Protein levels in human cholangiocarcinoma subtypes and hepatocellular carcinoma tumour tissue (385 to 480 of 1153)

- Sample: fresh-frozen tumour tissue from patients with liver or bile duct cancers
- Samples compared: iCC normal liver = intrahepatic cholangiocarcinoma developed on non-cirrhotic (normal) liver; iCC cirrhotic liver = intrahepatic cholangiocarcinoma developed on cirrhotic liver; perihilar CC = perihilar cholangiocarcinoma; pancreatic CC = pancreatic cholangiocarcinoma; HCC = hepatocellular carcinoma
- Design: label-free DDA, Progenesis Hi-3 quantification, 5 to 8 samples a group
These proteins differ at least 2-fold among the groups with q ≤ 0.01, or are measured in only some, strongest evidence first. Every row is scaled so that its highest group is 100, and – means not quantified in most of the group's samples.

ALOX5AP (Arachidonate 5-lipoxygenase-activating protein): iCC normal liver = 82, iCC cirrhotic liver = 66, perihilar CC = 100, pancreatic CC = 41, HCC = 12; GPHN (Gephyrin): iCC normal liver = 15, iCC cirrhotic liver = 7, perihilar CC = 23, pancreatic CC = 26, HCC = 100; CARM1 (Histone-arginine methyltransferase CARM1): iCC normal liver = 24, iCC cirrhotic liver = 10, perihilar CC = 6, pancreatic CC = 30, HCC = 100; APOC3 (Apolipoprotein C-III): iCC normal liver = 18, iCC cirrhotic liver = 23, perihilar CC = 16, pancreatic CC = 10, HCC = 100; ALOX5 (Polyunsaturated fatty acid 5-lipoxygenase): iCC normal liver = 100, iCC cirrhotic liver = 73, perihilar CC = 89, pancreatic CC = 41, HCC = 12; CSE1L (Exportin-2): iCC normal liver = 17, iCC cirrhotic liver = 13, perihilar CC = 11, pancreatic CC = 17, HCC = 100; PDP1 ([Pyruvate dehydrogenase [acetyl-transferring]]-phosphatase 1, mitochondrial): iCC normal liver = 48, iCC cirrhotic liver = 59, perihilar CC = 100, pancreatic CC = 27, HCC = 14; PDIA4 (Protein disulfide-isomerase A4): iCC normal liver = 24, iCC cirrhotic liver = 20, perihilar CC = 53, pancreatic CC = 49, HCC = 100; AGL (Glycogen debranching enzyme): iCC normal liver = 22, iCC cirrhotic liver = 14, perihilar CC = 19, pancreatic CC = 16, HCC = 100; SPON1 (Spondin-1): iCC normal liver = 7, iCC cirrhotic liver = 13, perihilar CC = 100, pancreatic CC = 18, HCC = 6; ECH1 (Delta(3,5)-Delta(2,4)-dienoyl-CoA isomerase, mitochondrial): iCC normal liver = 29, iCC cirrhotic liver = 12, perihilar CC = 32, pancreatic CC = 34, HCC = 100; LSS (Lanosterol synthase): iCC normal liver = 27, iCC cirrhotic liver = 23, perihilar CC = 20, pancreatic CC = 20, HCC = 100; RBPMS (RNA-binding protein with multiple splicing): iCC normal liver = 93, iCC cirrhotic liver = 100, perihilar CC = 31, pancreatic CC = 40, HCC = 15; LCK (Tyrosine-protein kinase Lck): iCC normal liver = 15, iCC cirrhotic liver = 100, perihilar CC = 46, pancreatic CC = 17, HCC = 6; FECH (Ferrochelatase, mitochondrial): iCC normal liver = 23, iCC cirrhotic liver = 23, perihilar CC = 28, pancreatic CC = 19, HCC = 100; MSLN (Mesothelin): iCC normal liver = 10, iCC cirrhotic liver = 13, perihilar CC = 100, pancreatic CC = 66, HCC = 29; OGN (Mimecan): iCC normal liver = 33, iCC cirrhotic liver = 78, perihilar CC = 100, pancreatic CC = 21, HCC = 10; C2 (Complement C2): iCC normal liver = 11, iCC cirrhotic liver = 19, perihilar CC = 22, pancreatic CC = 11, HCC = 100; TLR2 (Toll-like receptor 2): iCC normal liver = 63, iCC cirrhotic liver = 91, perihilar CC = 100, pancreatic CC = 54, HCC = 10; GTPBP4 (GTP-binding protein 4): iCC normal liver = 91, iCC cirrhotic liver = 100, perihilar CC = 44, pancreatic CC = 71, HCC = 19; CDH3 (Cadherin-3): iCC normal liver = 14, iCC cirrhotic liver = 8, perihilar CC = 12, pancreatic CC = 100, HCC = 18; SIGIRR (Single Ig IL-1-related receptor): iCC normal liver = 93, iCC cirrhotic liver = 100, perihilar CC = 89, pancreatic CC = 95, HCC = 10; TGFBI (Transforming growth factor-beta-induced protein ig-h3): iCC normal liver = 100, iCC cirrhotic liver = 87, perihilar CC = 68, pancreatic CC = 25, HCC = 16; NCK2 (Cytoplasmic protein NCK2): iCC normal liver = 86, iCC cirrhotic liver = 100, perihilar CC = 70, pancreatic CC = 53, HCC = 11; ABCB11 (Bile salt export pump): iCC normal liver = 12, iCC cirrhotic liver = 16, perihilar CC = 12, pancreatic CC = 11, HCC = 100.
GYS2 (Glycogen [starch] synthase, liver): iCC normal liver = 27, iCC cirrhotic liver = 22, perihilar CC = 10, pancreatic CC = 13, HCC = 100; ALDH2 (Aldehyde dehydrogenase, mitochondrial): iCC normal liver = 24, iCC cirrhotic liver = 17, perihilar CC = 22, pancreatic CC = 31, HCC = 100; NCEH1 (Neutral cholesterol ester hydrolase 1): iCC normal liver = 86, iCC cirrhotic liver = 49, perihilar CC = 100, pancreatic CC = 75, HCC = 12; OLFML3 (Olfactomedin-like protein 3): iCC normal liver = 29, iCC cirrhotic liver = 100, perihilar CC = 31, pancreatic CC = 14, HCC = 9; CD36 (Platelet glycoprotein 4): iCC normal liver = 13, iCC cirrhotic liver = 19, perihilar CC = 12, pancreatic CC = 13, HCC = 100; MST1R (Macrophage-stimulating protein receptor): iCC normal liver = 28, iCC cirrhotic liver = 9, perihilar CC = 49, pancreatic CC = 100, HCC = 22; CES3 (Carboxylesterase 3): iCC normal liver = 9, iCC cirrhotic liver = 8, perihilar CC = 10, pancreatic CC = 11, HCC = 100; EIF4B (Eukaryotic translation initiation factor 4B): iCC normal liver = 18, iCC cirrhotic liver = 14, perihilar CC = 12, pancreatic CC = 15, HCC = 100; AIF1 (Allograft inflammatory factor 1): iCC normal liver = 46, iCC cirrhotic liver = 100, perihilar CC = 96, pancreatic CC = 40, HCC = 9; GIT1 (ARF GTPase-activating protein GIT1): iCC normal liver = 44, iCC cirrhotic liver = 100, perihilar CC = 45, pancreatic CC = 37, HCC = 12; SCYL1 (N-terminal kinase-like protein): iCC normal liver = 16, iCC cirrhotic liver = 15, perihilar CC = 12, pancreatic CC = 21, HCC = 100; GLIPR2 (Golgi-associated plant pathogenesis-related protein 1): iCC normal liver = 58, iCC cirrhotic liver = 100, perihilar CC = 76, pancreatic CC = 34, HCC = 21; H6PD (GDH/6PGL endoplasmic bifunctional protein): iCC normal liver = 19, iCC cirrhotic liver = 19, perihilar CC = 21, pancreatic CC = 25, HCC = 100; TES (Testin): iCC normal liver = 46, iCC cirrhotic liver = 88, perihilar CC = 88, pancreatic CC = 100, HCC = 10; ISOC1 (Isochorismatase domain-containing protein 1): iCC normal liver = 24, iCC cirrhotic liver = 16, perihilar CC = 24, pancreatic CC = 14, HCC = 100; HDHD3 (Haloacid dehalogenase-like hydrolase domain-containing protein 3): iCC normal liver = 20, iCC cirrhotic liver = 9, perihilar CC = 44, pancreatic CC = 27, HCC = 100; DHRS4 (Dehydrogenase/reductase SDR family member 4): iCC normal liver = 15, iCC cirrhotic liver = 22, perihilar CC = 31, pancreatic CC = 20, HCC = 100; SPTLC1 (Serine palmitoyltransferase 1): iCC normal liver = 49, iCC cirrhotic liver = 56, perihilar CC = 100, pancreatic CC = 90, HCC = 25; HINT1 (Adenosine 5'-monophosphoramidase HINT1): iCC normal liver = 53, iCC cirrhotic liver = 27, perihilar CC = 27, pancreatic CC = 15, HCC = 100; PEX1 (Peroxisomal ATPase PEX1): iCC normal liver = 15, iCC cirrhotic liver = 11, perihilar CC = 9, pancreatic CC = 21, HCC = 100; PYGB (Glycogen phosphorylase, brain form): iCC normal liver = 18, iCC cirrhotic liver = 20, perihilar CC = 100, pancreatic CC = 21, HCC = 24; SRSF11 (Serine/arginine-rich splicing factor 11): iCC normal liver = 100, iCC cirrhotic liver = 93, perihilar CC = 59, pancreatic CC = 71, HCC = 18; LPGAT1 (Acyl-CoA:lysophosphatidylglycerol acyltransferase 1): iCC normal liver = 45, iCC cirrhotic liver = 31, perihilar CC = 26, pancreatic CC = 19, HCC = 100; GBE1 (1,4-alpha-glucan-branching enzyme): iCC normal liver = 20, iCC cirrhotic liver = 14, perihilar CC = 9, pancreatic CC = 12, HCC = 100; SUSD2 (Sushi domain-containing protein 2): iCC normal liver = 63, iCC cirrhotic liver = 100, perihilar CC = 67, pancreatic CC = 55, HCC = 22.
UGT1A6 (UDP-glucuronosyltransferase 1A6): iCC normal liver = 16, iCC cirrhotic liver = 16, perihilar CC = 7, pancreatic CC = 13, HCC = 100; SLC25A19 (Mitochondrial thiamine pyrophosphate carrier): iCC normal liver = 67, iCC cirrhotic liver = 75, perihilar CC = 90, pancreatic CC = 100, HCC = 18; DNAJC3 (DnaJ homolog subfamily C member 3): iCC normal liver = 31, iCC cirrhotic liver = 12, perihilar CC = 19, pancreatic CC = 43, HCC = 100; ALDH1A1 (Aldehyde dehydrogenase 1A1): iCC normal liver = 18, iCC cirrhotic liver = 21, perihilar CC = 18, pancreatic CC = 13, HCC = 100; TMEM205 (Transmembrane protein 205): iCC normal liver = 34, iCC cirrhotic liver = 28, perihilar CC = 29, pancreatic CC = 23, HCC = 100; S100A10 (Protein S100-A10): iCC normal liver = 32, iCC cirrhotic liver = 46, perihilar CC = 100, pancreatic CC = 34, HCC = 19; TPM4 (Tropomyosin alpha-4 chain): iCC normal liver = 84, iCC cirrhotic liver = 87, perihilar CC = 100, pancreatic CC = 68, HCC = 16; DDB2 (DNA damage-binding protein 2): iCC normal liver = 89, iCC cirrhotic liver = 100, perihilar CC = 29, pancreatic CC = 14, HCC = 8; GSN (Gelsolin): iCC normal liver = 84, iCC cirrhotic liver = 97, perihilar CC = 100, pancreatic CC = 68, HCC = 20; STARD10 (START domain-containing protein 10): iCC normal liver = 27, iCC cirrhotic liver = 11, perihilar CC = 65, pancreatic CC = 36, HCC = 100; SRI (Sorcin): iCC normal liver = 57, iCC cirrhotic liver = 44, perihilar CC = 91, pancreatic CC = 100, HCC = 13; DPYSL2 (Dihydropyrimidinase-related protein 2): iCC normal liver = 84, iCC cirrhotic liver = 100, perihilar CC = 92, pancreatic CC = 93, HCC = 24; TMED5 (Transmembrane emp24 domain-containing protein 5): iCC normal liver = 37, iCC cirrhotic liver = 22, perihilar CC = 27, pancreatic CC = 28, HCC = 100; ANXA13 (Annexin A13): iCC normal liver = 100, iCC cirrhotic liver = 51, perihilar CC = 40, pancreatic CC = 22, HCC = 9; FBN1 (Fibrillin-1): iCC normal liver = 37, iCC cirrhotic liver = 100, perihilar CC = 51, pancreatic CC = 42, HCC = 12; CBR3 (Carbonyl reductase [NADPH] 3): iCC normal liver = 16, iCC cirrhotic liver = 20, perihilar CC = 31, pancreatic CC = 17, HCC = 100; ANGPTL3 (Angiopoietin-related protein 3): iCC normal liver = 44, iCC cirrhotic liver = 9, perihilar CC = 22, pancreatic CC = 23, HCC = 100; TBL3 (Transducin beta-like protein 3): iCC normal liver = 79, iCC cirrhotic liver = 71, perihilar CC = 27, pancreatic CC = 100, HCC = 10; HIGD1A (HIG1 domain family member 1A, mitochondrial): iCC normal liver = 34, iCC cirrhotic liver = 25, perihilar CC = 48, pancreatic CC = 46, HCC = 100; QDPR (Dihydropteridine reductase): iCC normal liver = 20, iCC cirrhotic liver = 18, perihilar CC = 19, pancreatic CC = 11, HCC = 100; PEX19 (Peroxisomal biogenesis factor 19): iCC normal liver = 20, iCC cirrhotic liver = 13, perihilar CC = 21, pancreatic CC = 28, HCC = 100; MYH11 (Myosin-11): iCC normal liver = 88, iCC cirrhotic liver = 81, perihilar CC = 100, pancreatic CC = 38, HCC = 20; FMOD (Fibromodulin): iCC normal liver = 58, iCC cirrhotic liver = 100, perihilar CC = 64, pancreatic CC = 20, HCC = 18; COX5A (Cytochrome c oxidase subunit 5A, mitochondrial): iCC normal liver = 27, iCC cirrhotic liver = 13, perihilar CC = 22, pancreatic CC = 36, HCC = 100; TMED3 (Transmembrane emp24 domain-containing protein 3): iCC normal liver = 85, iCC cirrhotic liver = 74, perihilar CC = 84, pancreatic CC = 100, HCC = 11.
ACOX1 (Peroxisomal acyl-coenzyme A oxidase 1): iCC normal liver = 29, iCC cirrhotic liver = 16, perihilar CC = 27, pancreatic CC = 23, HCC = 100; ECHS1 (Enoyl-CoA hydratase, mitochondrial): iCC normal liver = 22, iCC cirrhotic liver = 18, perihilar CC = 39, pancreatic CC = 23, HCC = 100; NUP43 (Nucleoporin Nup43): iCC normal liver = 83, iCC cirrhotic liver = 79, perihilar CC = 52, pancreatic CC = 100, HCC = 21; VIM (Vimentin): iCC normal liver = 91, iCC cirrhotic liver = 100, perihilar CC = 69, pancreatic CC = 51, HCC = 16; BLMH (Bleomycin hydrolase): iCC normal liver = 100, iCC cirrhotic liver = 57, perihilar CC = 50, pancreatic CC = 56, HCC = 16; PFN2 (Profilin-2): iCC normal liver = 9, iCC cirrhotic liver = 24, perihilar CC = 100, pancreatic CC = 30, HCC = 6; PLCB3 (1-phosphatidylinositol 4,5-bisphosphate phosphodiesterase beta-3): iCC normal liver = 38, iCC cirrhotic liver = 52, perihilar CC = 84, pancreatic CC = 100, HCC = 14; HADHA (Trifunctional enzyme subunit alpha, mitochondrial): iCC normal liver = 35, iCC cirrhotic liver = 27, perihilar CC = 34, pancreatic CC = 25, HCC = 100; RAD50 (DNA repair protein RAD50): iCC normal liver = 70, iCC cirrhotic liver = 100, perihilar CC = 27, pancreatic CC = 34, HCC = 8; FAM3C (Protein FAM3C): iCC normal liver = 44, iCC cirrhotic liver = 48, perihilar CC = 100, pancreatic CC = 57, HCC = 21; SDC1 (Syndecan-1): iCC normal liver = 13, iCC cirrhotic liver = 12, perihilar CC = 29, pancreatic CC = 38, HCC = 100; TCIRG1 (V-type proton ATPase 116 kDa subunit a 3): iCC normal liver = 60, iCC cirrhotic liver = 50, perihilar CC = 100, pancreatic CC = 62, HCC = 15; OSBPL5 (Oxysterol-binding protein-related protein 5): iCC normal liver = 48, iCC cirrhotic liver = 86, perihilar CC = 51, pancreatic CC = 100, HCC = 17; GGT5 (Glutathione hydrolase 5 proenzyme): iCC normal liver = 37, iCC cirrhotic liver = 100, perihilar CC = 56, pancreatic CC = 19, HCC = 12; TUBGCP2 (Gamma-tubulin complex component 2): iCC normal liver = 79, iCC cirrhotic liver = 100, perihilar CC = 56, pancreatic CC = 39, HCC = 12; PGM3 (Phosphoacetylglucosamine mutase): iCC normal liver = 51, iCC cirrhotic liver = 16, perihilar CC = 36, pancreatic CC = 45, HCC = 100; ATL2 (Atlastin-2): iCC normal liver = 37, iCC cirrhotic liver = 27, perihilar CC = 19, pancreatic CC = 65, HCC = 100; SLC2A1 (Solute carrier family 2, facilitated glucose transporter member 1): iCC normal liver = 20, iCC cirrhotic liver = 9, perihilar CC = 69, pancreatic CC = 100, HCC = 8; CRP (C-reactive protein): iCC normal liver = 100, iCC cirrhotic liver = 26, perihilar CC = 24, pancreatic CC = 8, HCC = 13; AGTRAP (Type-1 angiotensin II receptor-associated protein): iCC normal liver = 61, iCC cirrhotic liver = 85, perihilar CC = 99, pancreatic CC = 100, HCC = 22; PON2 (Serum paraoxonase/arylesterase 2): iCC normal liver = 53, iCC cirrhotic liver = 22, perihilar CC = 21, pancreatic CC = 30, HCC = 100.